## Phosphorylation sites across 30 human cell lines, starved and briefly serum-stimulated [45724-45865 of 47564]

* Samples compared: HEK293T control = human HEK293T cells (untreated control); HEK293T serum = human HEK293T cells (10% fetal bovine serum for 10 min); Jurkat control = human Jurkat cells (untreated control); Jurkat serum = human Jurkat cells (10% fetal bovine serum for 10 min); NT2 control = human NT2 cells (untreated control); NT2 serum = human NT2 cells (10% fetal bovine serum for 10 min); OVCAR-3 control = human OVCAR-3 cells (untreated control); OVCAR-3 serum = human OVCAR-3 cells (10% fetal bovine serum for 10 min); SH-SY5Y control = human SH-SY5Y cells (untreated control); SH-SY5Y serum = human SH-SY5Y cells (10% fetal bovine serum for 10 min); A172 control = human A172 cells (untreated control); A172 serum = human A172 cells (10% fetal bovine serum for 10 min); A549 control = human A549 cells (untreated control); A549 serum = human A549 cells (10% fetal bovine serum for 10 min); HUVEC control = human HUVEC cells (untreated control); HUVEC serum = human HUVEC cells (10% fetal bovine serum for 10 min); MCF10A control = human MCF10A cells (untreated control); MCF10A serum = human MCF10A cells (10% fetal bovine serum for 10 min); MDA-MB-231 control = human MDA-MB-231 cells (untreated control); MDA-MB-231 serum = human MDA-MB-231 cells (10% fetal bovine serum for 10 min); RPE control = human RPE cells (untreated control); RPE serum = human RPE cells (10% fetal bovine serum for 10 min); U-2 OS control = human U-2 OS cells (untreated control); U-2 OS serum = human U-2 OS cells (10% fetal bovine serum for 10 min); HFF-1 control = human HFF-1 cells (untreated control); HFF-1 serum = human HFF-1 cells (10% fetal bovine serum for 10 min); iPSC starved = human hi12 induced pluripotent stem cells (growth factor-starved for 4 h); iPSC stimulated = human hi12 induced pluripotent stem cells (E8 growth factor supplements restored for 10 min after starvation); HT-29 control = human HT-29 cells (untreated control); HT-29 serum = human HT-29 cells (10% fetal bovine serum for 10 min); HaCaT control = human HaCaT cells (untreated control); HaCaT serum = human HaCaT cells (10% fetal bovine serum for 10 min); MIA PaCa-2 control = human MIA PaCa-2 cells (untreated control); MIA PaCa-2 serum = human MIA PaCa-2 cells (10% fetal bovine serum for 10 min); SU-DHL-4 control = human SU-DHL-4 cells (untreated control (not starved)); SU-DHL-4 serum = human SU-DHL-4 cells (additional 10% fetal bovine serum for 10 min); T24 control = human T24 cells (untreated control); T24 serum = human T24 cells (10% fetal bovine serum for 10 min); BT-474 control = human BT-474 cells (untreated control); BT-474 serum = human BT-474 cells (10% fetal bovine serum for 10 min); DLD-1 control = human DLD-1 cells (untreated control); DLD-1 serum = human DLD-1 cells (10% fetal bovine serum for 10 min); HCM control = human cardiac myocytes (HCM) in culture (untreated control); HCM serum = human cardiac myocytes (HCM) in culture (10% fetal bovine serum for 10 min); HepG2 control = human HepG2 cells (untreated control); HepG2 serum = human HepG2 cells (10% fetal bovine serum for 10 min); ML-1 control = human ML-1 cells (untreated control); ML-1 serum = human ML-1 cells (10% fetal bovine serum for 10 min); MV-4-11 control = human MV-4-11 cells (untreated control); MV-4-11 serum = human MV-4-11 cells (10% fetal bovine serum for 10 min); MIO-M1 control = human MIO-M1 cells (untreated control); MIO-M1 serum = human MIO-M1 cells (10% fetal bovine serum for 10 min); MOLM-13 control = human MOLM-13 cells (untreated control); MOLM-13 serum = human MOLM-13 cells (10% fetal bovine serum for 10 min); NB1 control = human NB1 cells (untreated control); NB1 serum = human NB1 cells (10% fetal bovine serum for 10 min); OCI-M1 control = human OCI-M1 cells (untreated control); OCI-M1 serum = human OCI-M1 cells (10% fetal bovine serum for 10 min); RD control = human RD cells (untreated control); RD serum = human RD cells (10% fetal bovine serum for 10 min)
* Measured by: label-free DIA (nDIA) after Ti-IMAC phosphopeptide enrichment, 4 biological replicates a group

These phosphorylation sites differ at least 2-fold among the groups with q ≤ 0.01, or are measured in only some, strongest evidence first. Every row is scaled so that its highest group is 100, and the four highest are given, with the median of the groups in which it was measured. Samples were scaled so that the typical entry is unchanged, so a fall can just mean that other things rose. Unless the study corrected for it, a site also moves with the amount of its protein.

* NCOR2 Y2161 (Nuclear receptor corepressor 2) [Q9Y618]: ML-1 control (100), ML-1 serum (14)
* MYCBP2 S3095 (E3 ubiquitin-protein ligase MYCBP2) [O75592]: NT2 control (100), NT2 serum (12)
* UNC13B S432 (Protein unc-13 homolog B) [O14795]: BT-474 control (100), BT-474 serum (14)
* ATXN2 S10 (Ataxin-2) [Q99700]: NB1 serum (100), NB1 control (38), iPSC stimulated (15), iPSC starved (12)
* DOCK7 S1430 (Dedicator of cytokinesis protein 7) [Q96N67]: MOLM-13 serum (100), OCI-M1 serum (92), OCI-M1 control (87), MOLM-13 control (12)
* AKNA S935 (Microtubule organization protein AKNA) [Q7Z591]: SU-DHL-4 serum (100), SU-DHL-4 control (54), Jurkat serum (23), MV-4-11 serum (20), median of 8 (20)
* GTPBP4 T22 (GTP-binding protein 4) [Q9BZE4]: MOLM-13 serum (100), OCI-M1 control (93), OCI-M1 serum (92), MOLM-13 control (85), median of 6 (85)
* SHMT1 Y34 (Serine hydroxymethyltransferase, cytosolic) [P34896]: SU-DHL-4 control (100), SU-DHL-4 serum (97), Jurkat control (50), Jurkat serum (19)
* TMOD3 S165 (Tropomodulin-3) [Q9NYL9]: HT-29 serum (100), SU-DHL-4 control (62), SH-SY5Y control (61), HEK293T serum (58), median of 14 (39)
* INPP5D S170 (Phosphatidylinositol 3,4,5-trisphosphate 5-phosphatase 1) [Q92835]: OCI-M1 control (100), SU-DHL-4 serum (88), OCI-M1 serum (76), SU-DHL-4 control (69), median of 8 (66)
* AR S310 (Androgen receptor) [P10275]: BT-474 control (100), BT-474 serum (82), NT2 serum (46), A549 control (36), median of 6 (36)
* RBMX2 S148 (RNA-binding motif protein, X-linked 2) [Q9Y388]: OCI-M1 control (100), OCI-M1 serum (14)
* LSM7 S34 (U6 snRNA-associated Sm-like protein LSm7) [Q9UK45]: U-2 OS control (100), U-2 OS serum (12)
* APOO S44 (MICOS complex subunit MIC26) [Q9BUR5]: NB1 control (100), NB1 serum (95), ML-1 serum (41), ML-1 control (18)
* FGD6 S205 (FYVE, RhoGEF and PH domain-containing protein 6) [Q6ZV73]: MDA-MB-231 control (100), MDA-MB-231 serum (76), iPSC stimulated (61), iPSC starved (37), median of 6 (37)
* KIAA1671 S88 (Uncharacterized protein KIAA1671) [Q9BY89]: U-2 OS control (100), U-2 OS serum (13)
* UBAP2L S265 (Ubiquitin-associated protein 2-like) [Q14157]: A172 serum (100), A172 control (14)
* OXCT1 S509 (Succinyl-CoA:3-ketoacid coenzyme A transferase 1, mitochondrial) [P55809]: NB1 control (100), Jurkat control (79), Jurkat serum (74), OCI-M1 serum (69), median of 12 (44)
* KIF23 S391 (Kinesin-like protein KIF23) [Q02241]: SH-SY5Y serum (100), SH-SY5Y control (16)
* MED12L S659 (Mediator of RNA polymerase II transcription subunit 12-like protein) [Q86YW9]: NT2 serum (100), NT2 control (62), Jurkat control (35), iPSC stimulated (30), median of 6 (30)
* CFAP97 S115 (Cilia- and flagella-associated protein 97) [Q9P2B7]: HCM control (100), HCM serum (18)
* FAM168B T187 (Myelin-associated neurite-outgrowth inhibitor) [A1KXE4]: RPE control (100), RPE serum (16)
* SHB Y114 (SH2 domain-containing adapter protein B) [Q15464]: MCF10A control (100), HT-29 control (98), HT-29 serum (62), MCF10A serum (48), median of 8 (47)
* NOL4 S572 (Nucleolar protein 4) [O94818]: SH-SY5Y serum (100), SH-SY5Y control (20)
* ZXDC S171 (Zinc finger protein ZXDC) [Q2QGD7]: Jurkat control (100), Jurkat serum (19)
* TLX2 T153 (T-cell leukemia homeobox protein 2) [O43763]: SH-SY5Y control (100), SH-SY5Y serum (90), NB1 control (42), NB1 serum (25)
* RAI14 S296 (Ankycorbin) [Q9P0K7]: RPE serum (100), ML-1 serum (68), ML-1 control (33), RPE control (29)
* NIBAN1 S641 (Protein Niban 1) [Q9BZQ8]: MOLM-13 control (100), A172 control (99), MDA-MB-231 control (97), A172 serum (90), median of 8 (75)
* DSP S2591 (Desmoplakin) [P15924]: HaCaT control (100), HaCaT serum (12)
* TSC22D2 S171 (TSC22 domain family protein 2) [O75157]: U-2 OS serum (100), MIA PaCa-2 control (93), HaCaT control (69), MIO-M1 control (67), median of 12 (48)
* TLK2 S450 (Serine/threonine-protein kinase tousled-like 2) [Q86UE8]: U-2 OS serum (100), HEK293T control (25), U-2 OS control (19), HEK293T serum (16)
* SLC4A2 S56 (Anion exchange protein 2) [P04920]: HEK293T serum (100), A549 control (78), HEK293T control (67), MIA PaCa-2 serum (53), median of 16 (28)
* RPL18 T122 (Large ribosomal subunit protein eL18) [Q07020]: MOLM-13 control (100), MOLM-13 serum (33), OCI-M1 control (17), OCI-M1 serum (11)
* PHACTR4 T285 (Phosphatase and actin regulator 4) [Q8IZ21]: MIO-M1 control (100), MIO-M1 serum (21)
* PER3 S701 (Period circadian protein homolog 3) [P56645]: U-2 OS control (100), OVCAR-3 control (46), U-2 OS serum (15), OVCAR-3 serum (13)
* AVEN S151 (Cell death regulator Aven) [Q9NQS1]: Jurkat serum (100), Jurkat control (58), MOLM-13 control (44), OVCAR-3 control (21), median of 6 (21)
* PLCH1 S1302 (1-phosphatidylinositol 4,5-bisphosphate phosphodiesterase eta-1) [Q4KWH8]: MIA PaCa-2 serum (100), MIA PaCa-2 control (14)
* PHACTR4 S332 (Phosphatase and actin regulator 4) [Q8IZ21]: iPSC starved (100), iPSC stimulated (16)
* PALM3 S219 (Paralemmin-3) [A6NDB9]: iPSC starved (100), iPSC stimulated (84), OVCAR-3 control (38), OVCAR-3 serum (22)
* SRCIN1 S857 (SRC kinase signaling inhibitor 1) [Q9C0H9]: BT-474 control (100), BT-474 serum (23)
* WDR46 T399 (WD repeat-containing protein 46) [O15213]: OCI-M1 serum (100), OCI-M1 control (96), SU-DHL-4 serum (30), MOLM-13 serum (19), median of 6 (19)
* PRIM1 S319 (DNA primase small subunit) [P49642]: SU-DHL-4 serum (100), SU-DHL-4 control (94), MOLM-13 control (67), OCI-M1 serum (53), median of 6 (53)
* IKZF2 S40 (Zinc finger protein Helios) [Q9UKS7]: Jurkat serum (100), Jurkat control (98), SU-DHL-4 serum (53), SU-DHL-4 control (35)
* RC3H1 S1044 (Roquin-1) [Q5TC82]: HCM control (100), HCM serum (25), HT-29 control (14), HT-29 serum (13)
* NAV1 S464 (Neuron navigator 1) [Q8NEY1]: RPE serum (100), A172 serum (85), RPE control (41), NT2 serum (34), median of 8 (34)
* SOX2 S249 (Transcription factor SOX-2) [P48431]: NT2 serum (100), OVCAR-3 serum (70), OVCAR-3 control (62), iPSC stimulated (47), median of 6 (47)
* TRIO T1903 (Triple functional domain protein) [O75962]: HUVEC control (100), HUVEC serum (12)
* RBM15 S259 (RNA-binding protein 15) [Q96T37]: RD control (100), HEK293T control (58), HEK293T serum (35), SU-DHL-4 serum (25), median of 6 (25)
* IQCE S322 (IQ domain-containing protein E) [Q6IPM2]: MIO-M1 serum (100), MIO-M1 control (89), RD control (65), RD serum (60), median of 8 (55)
* AMER3 S404 (APC membrane recruitment protein 3) [Q8N944]: NB1 control (100), NB1 serum (74), SH-SY5Y control (35), SH-SY5Y serum (24)
* TNS3 Y584 (Tensin-3) [Q68CZ2]: A549 control (100), A549 serum (16)
* MAN1A1 S229 (Mannosyl-oligosaccharide 1,2-alpha-mannosidase IA) [P33908]: HepG2 control (100), HepG2 serum (66), HCM control (35), HCM serum (15)
* SH3RF2 S649 (E3 ubiquitin-protein ligase SH3RF2) [Q8TEC5]: ML-1 control (100), ML-1 serum (93), DLD-1 control (48), DLD-1 serum (34)
* KAT6B T645 (Histone acetyltransferase KAT6B) [Q8WYB5]: A549 serum (100), MDA-MB-231 serum (51), MDA-MB-231 control (47), SU-DHL-4 serum (34), median of 6 (34)
* YTHDC1 S588 (YTH domain-containing protein 1) [Q96MU7]: MV-4-11 control (100), MV-4-11 serum (77), Jurkat serum (22), Jurkat control (21)
* TBC1D8 T455 (TBC1 domain family member 8) [O95759]: HUVEC serum (100), HCM serum (93), HUVEC control (38), U-2 OS serum (33), median of 6 (33)
* CDR2L S303 (Cerebellar degeneration-related protein 2-like) [Q86X02]: MCF10A control (100), MCF10A serum (12)
* HIC1 S311 (Hypermethylated in cancer 1 protein) [Q14526]: HCM serum (100), HCM control (73), HFF-1 control (26), HFF-1 serum (19)
* SYTL1 S69 (Synaptotagmin-like protein 1) [Q8IYJ3]: OVCAR-3 serum (100), ML-1 serum (94), ML-1 control (79), SU-DHL-4 control (73), median of 6 (73)
* CRYBG1 S875 (Beta/gamma crystallin domain-containing protein 1) [Q9Y4K1]: ML-1 control (100), ML-1 serum (15)
* CRELD2 S70 (Protein disulfide isomerase CRELD2) [Q6UXH1]: HaCaT control (100), HaCaT serum (99), T24 serum (78), MIA PaCa-2 control (36), median of 6 (36)
* DUSP4 S318 (Dual specificity protein phosphatase 4) [Q13115]: RD serum (100), RD control (76), NB1 serum (46), MDA-MB-231 serum (39), median of 6 (39)
* FBXO38 S849 (F-box only protein 38) [Q6PIJ6]: U-2 OS serum (100), U-2 OS control (13)
* REPS2 S198 (RalBP1-associated Eps domain-containing protein 2) [Q8NFH8]: OVCAR-3 serum (100), OVCAR-3 control (16)
* FLT4 S953 (Vascular endothelial growth factor receptor 3) [P35916]: A172 control (100), A172 serum (90), HEK293T control (33), HEK293T serum (18)
* DTNB S594 (Dystrobrevin beta) [O60941]: BT-474 control (100), HCM control (60), HCM serum (27), BT-474 serum (20)
* RBM15 S257 (RNA-binding protein 15) [Q96T37]: RD control (100), HEK293T control (58), SU-DHL-4 serum (23), HEK293T serum (21), median of 6 (21)
* KBTBD11 S87 (Kelch repeat and BTB domain-containing protein 11) [O94819]: NB1 serum (100), MOLM-13 control (88), Jurkat control (88), MOLM-13 serum (87), median of 10 (82)
* NDE1 T246 (Nuclear distribution protein nudE homolog 1) [Q9NXR1]: MIA PaCa-2 control (100), T24 serum (67), SH-SY5Y serum (47), SH-SY5Y control (37), median of 8 (32)
* KHSRP S670 (Far upstream element-binding protein 2) [Q92945]: NT2 serum (100), NT2 control (54), MOLM-13 serum (46), MOLM-13 control (12)
* SSBP3 Y380 (Single-stranded DNA-binding protein 3) [Q9BWW4]: NT2 serum (100), OCI-M1 control (82), iPSC starved (80), OCI-M1 serum (75), median of 10 (62)
* PPP1R18 Y506 (Phostensin) [Q6NYC8]: OCI-M1 control (100), OCI-M1 serum (78), MV-4-11 serum (50), SU-DHL-4 serum (47), median of 6 (47)
* OCLN S277 (Occludin) [Q16625]: HaCaT control (100), HaCaT serum (45), DLD-1 control (31), iPSC stimulated (22), median of 6 (22)
* HAUS6 S906 (HAUS augmin-like complex subunit 6) [Q7Z4H7]: SU-DHL-4 control (100), OVCAR-3 control (58), OVCAR-3 serum (56), SU-DHL-4 serum (18)
* STEAP2 T478 (Metalloreductase STEAP2) [Q8NFT2]: HEK293T serum (100), HEK293T control (15)
* ALPK3 T467 (Alpha-protein kinase 3) [Q96L96]: RD serum (100), RD control (64), HT-29 control (23), HT-29 serum (14)
* ADCY4 S499 (Adenylate cyclase type 4) [Q8NFM4]: HUVEC control (100), HUVEC serum (98), HFF-1 control (34), HFF-1 serum (29)
* PRKG2 T609 (cGMP-dependent protein kinase 2) [Q13237]: HFF-1 control (100), HFF-1 serum (60), HEK293T control (37), HEK293T serum (30)
* PIK3AP1 S575 (Phosphoinositide 3-kinase adapter protein 1) [Q6ZUJ8]: SU-DHL-4 control (100), MOLM-13 serum (89), MOLM-13 control (84), SU-DHL-4 serum (78), median of 8 (64)
* USP24 T890 (Ubiquitin carboxyl-terminal hydrolase 24) [Q9UPU5]: SU-DHL-4 serum (100), SU-DHL-4 control (13)
* DRG1 Y262 (Developmentally-regulated GTP-binding protein 1) [Q9Y295]: BT-474 control (100), BT-474 serum (62), RD control (25), RD serum (14)
* AHNAK S360 (Neuroblast differentiation-associated protein AHNAK) [Q09666]: HFF-1 serum (100), HFF-1 control (33), A172 serum (19), A172 control (12)
* PML S542 (Protein PML) [P29590]: U-2 OS control (100), SH-SY5Y serum (94), SH-SY5Y control (75), U-2 OS serum (45), median of 6 (45)
* COBLL1 S483 (Cordon-bleu protein-like 1) [Q53SF7]: HaCaT serum (100), HaCaT control (73), HT-29 serum (34), HT-29 control (12)
* GALNT11 S82 (Polypeptide N-acetylgalactosaminyltransferase 11) [Q8NCW6]: HUVEC serum (100), HUVEC control (40), A172 serum (27), RPE serum (15), median of 6 (15)
* EXPH5 S910 (Exophilin-5) [Q8NEV8]: DLD-1 control (100), HT-29 serum (91), HT-29 control (88), HaCaT control (73), median of 10 (67)
* NMT1 S227 (Glycylpeptide N-tetradecanoyltransferase 1) [P30419]: HUVEC control (100), HUVEC serum (71), U-2 OS control (63), U-2 OS serum (15)
* USP6NL Y638 (USP6 N-terminal-like protein) [Q92738]: OCI-M1 serum (100), MIO-M1 serum (96), OCI-M1 control (75), MIO-M1 control (16)
* ROBO4 S894 (Roundabout homolog 4) [Q8WZ75]: HUVEC serum (100), HUVEC control (69), MDA-MB-231 serum (30), MDA-MB-231 control (17)
* MAP3K8 Y445 (Mitogen-activated protein kinase kinase kinase 8) [P41279]: HepG2 control (100), HepG2 serum (84), HT-29 control (78), HT-29 serum (74), median of 6 (74)
* SLC25A3 T37 (Solute carrier family 25 member 3) [Q00325]: MOLM-13 control (100), MOLM-13 serum (17)
* FARSB T380 (Phenylalanine--tRNA ligase beta subunit) [Q9NSD9]: RD serum (100), RD control (77), RPE serum (26), RPE control (23)
* TCF4 S381 (Transcription factor 4) [P15884]: SH-SY5Y serum (100), SH-SY5Y control (13)
* PDZD2 S514 (PDZ domain-containing protein 2) [O15018]: BT-474 control (100), MCF10A serum (89), BT-474 serum (79), iPSC starved (27), median of 6 (27)
* RUSC2 S1331 (AP-4 complex accessory subunit RUSC2) [Q8N2Y8]: HCM control (100), HCM serum (63), MIO-M1 control (36), MIO-M1 serum (30)
* RESF1 S122 (Retroelement silencing factor 1) [Q9HCM1]: iPSC starved (100), NT2 serum (47), NT2 control (46), iPSC stimulated (15)
* KIDINS220 S1598 (Kinase D-interacting substrate of 220 kDa) [Q9ULH0]: OVCAR-3 serum (100), Jurkat control (80), RPE serum (76), Jurkat serum (73), median of 12 (51)
* C2orf88 S40 (Small membrane A-kinase anchor protein) [Q9BSF0]: OCI-M1 serum (100), OCI-M1 control (99), RD serum (40), RD control (22)
* COL4A2 S467 (Collagen alpha-2(IV) chain) [P08572]: RD control (100), RD serum (100), HCM control (29), A172 control (22), median of 6 (22)
* PDZD7 S415 (PDZ domain-containing protein 7) [Q9H5P4]: MV-4-11 serum (100), MV-4-11 control (16)
* IKZF1 S258 and/or S261 (DNA-binding protein Ikaros) [Q13422]: SU-DHL-4 control (100), SU-DHL-4 serum (48), MV-4-11 control (26), MV-4-11 serum (22), median of 6 (22)
* LZTS3 S554 (Leucine zipper putative tumor suppressor 3) [O60299]: T24 control (100), T24 serum (13)
* ARHGAP31 T1396 (Rho GTPase-activating protein 31) [Q2M1Z3]: U-2 OS serum (100), U-2 OS control (14)
* RPS6KC1 T684 (Ribosomal protein S6 kinase delta-1) [Q96S38]: A172 serum (100), A172 control (13)
* PLA2G4A S412 (Cytosolic phospholipase A2) [P47712]: OCI-M1 serum (100), OCI-M1 control (14)
* RBM20 T1071 (RNA-binding protein 20) [Q5T481]: NB1 control (100), SH-SY5Y serum (97), NB1 serum (82), SH-SY5Y control (30), median of 6 (30)
* ENKD1 S311 (Enkurin domain-containing protein 1) [Q9H0I2]: ML-1 serum (100), ML-1 control (14)
* ACTN4 S763 (Alpha-actinin-4) [O43707]: RPE control (100), HFF-1 control (79), OVCAR-3 control (77), A549 control (68), median of 12 (52)
* DAGLA S743 (Diacylglycerol lipase-alpha) [Q9Y4D2]: HT-29 serum (100), OVCAR-3 serum (80), OVCAR-3 control (48), HT-29 control (17)
* NACAD S25 (NAC-alpha domain-containing protein 1) [O15069]: ML-1 control (100), ML-1 serum (12)
* SYTL2 Y400 (Synaptotagmin-like protein 2) [Q9HCH5]: HaCaT control (100), HaCaT serum (77), OVCAR-3 control (40), OVCAR-3 serum (23)
* MILR1 S294 (Allergin-1) [Q7Z6M3]: MCF10A control (100), MCF10A serum (14)
* TJP2 S431 (Tight junction protein 2) [Q9UDY2]: OVCAR-3 serum (100), OVCAR-3 control (14)
* GRAP2 S164 (GRB2-related adapter protein 2) [O75791]: Jurkat control (100), Jurkat serum (96), OCI-M1 serum (36), OCI-M1 control (34)
* HNF1A S93 (Hepatocyte nuclear factor 1-alpha) [P20823]: HepG2 control (100), HepG2 serum (91), A549 control (28), A549 serum (20)
* FLII S860 (Protein flightless-1 homolog) [Q13045]: HCM control (100), HCM serum (14)
* PDZD4 S583 (PDZ domain-containing protein 4) [Q76G19]: iPSC stimulated (100), iPSC starved (99), NB1 control (54), NB1 serum (43), median of 6 (43)
* TMPRSS13 T64 (Transmembrane protease serine 13) [Q9BYE2]: DLD-1 control (100), BT-474 control (82), DLD-1 serum (81), BT-474 serum (13)
* SMARCA5 S541 (SWI/SNF-related matrix-associated actin-dependent regulator of chromatin subfamily A member 5) [O60264]: SU-DHL-4 control (100), SU-DHL-4 serum (59), MOLM-13 serum (30), MOLM-13 control (22), median of 6 (22)
* CSDE1 Y130 (Cold shock domain-containing protein E1) [O75534]: HepG2 serum (100), HepG2 control (14)
* PGBD5 S432 (PiggyBac transposable element-derived protein 5) [Q8N414]: NT2 serum (100), NT2 control (51), iPSC stimulated (19), iPSC starved (15)
* PTK6 Y447 (Protein-tyrosine kinase 6) [Q13882]: BT-474 control (100), HaCaT serum (97), BT-474 serum (84), HaCaT control (24)
* ARHGEF11 S462 (Rho guanine nucleotide exchange factor 11) [O15085]: ML-1 control (100), ML-1 serum (97), MCF10A control (94), MCF10A serum (92), median of 6 (92)
* AHCTF1 S1914 (Protein ELYS) [Q8WYP5]: HaCaT serum (100), HaCaT control (85), OVCAR-3 serum (16), OVCAR-3 control (15)
* BCAR1 S407 (Breast cancer anti-estrogen resistance protein 1) [P56945]: RD serum (100), RD control (13)
* CGN S49 (Cingulin) [Q9P2M7]: OVCAR-3 control (100), OVCAR-3 serum (82), iPSC starved (45), iPSC stimulated (33)
* NAIP S982 (Baculoviral IAP repeat-containing protein 1) [Q13075]: MV-4-11 serum (100), MV-4-11 control (81), MOLM-13 control (28), MOLM-13 serum (22)
* CHD9 Y2287 (Chromodomain-helicase-DNA-binding protein 9) [Q3L8U1]: RD serum (100), OCI-M1 control (98), MOLM-13 serum (63), RD control (60), median of 14 (48)
* ARHGEF18 S954 (Rho guanine nucleotide exchange factor 18) [Q6ZSZ5]: U-2 OS control (100), U-2 OS serum (12)
* ABLIM1 S650 (Actin-binding LIM protein 1) [O14639]: NB1 control (100), HUVEC serum (99), SH-SY5Y serum (91), NB1 serum (85), median of 8 (80)
* FUBP1 S159 (Far upstream element-binding protein 1) [Q96AE4]: Jurkat control (100), Jurkat serum (96), SU-DHL-4 serum (61), SU-DHL-4 control (19)
* TPRN S202 (Taperin) [Q4KMQ1]: BT-474 control (100), HT-29 control (53), BT-474 serum (21), HT-29 serum (18)
* KIT Y609 (Mast/stem cell growth factor receptor Kit) [P10721]: OCI-M1 serum (100), DLD-1 control (37), DLD-1 serum (32), OCI-M1 control (30)
* PRMT6 T21 (Protein arginine N-methyltransferase 6) [Q96LA8]: MIA PaCa-2 control (100), MIA PaCa-2 serum (70), T24 control (22), T24 serum (13)
* SLAIN2 S72 (SLAIN motif-containing protein 2) [Q9P270]: MIO-M1 control (100), U-2 OS control (51), RD control (51), MIO-M1 serum (48), median of 10 (35)
* TOB2 S157 (Protein Tob2) [Q14106]: iPSC starved (100), iPSC stimulated (98), MV-4-11 control (36), MV-4-11 serum (29)
* SLX9 T75 (Ribosome biogenesis protein SLX9 homolog) [Q9NSI2]: NT2 control (100), NT2 serum (36), RD control (17), RD serum (16)
* S1PR5 S378 (Sphingosine 1-phosphate receptor 5) [Q9H228]: HaCaT serum (100), U-2 OS serum (88), MIA PaCa-2 serum (78), MIA PaCa-2 control (65), median of 8 (60)
* ARMC9 T631 (LisH domain-containing protein ARMC9) [Q7Z3E5]: HCM control (100), RD control (90), RD serum (48), HCM serum (22)
* BCAR3 Y429 (Breast cancer anti-estrogen resistance protein 3) [O75815]: MIO-M1 serum (100), MIO-M1 control (90), HT-29 control (29), HUVEC control (21), median of 6 (21)
* KNL1 T795 (Outer kinetochore KNL1 complex subunit KNL1) [Q8NG31]: HaCaT serum (100), Jurkat control (80), Jurkat serum (78), MIO-M1 serum (71), median of 12 (33)
* USO1 T884 (General vesicular transport factor p115) [O60763]: Jurkat control (100), Jurkat serum (17)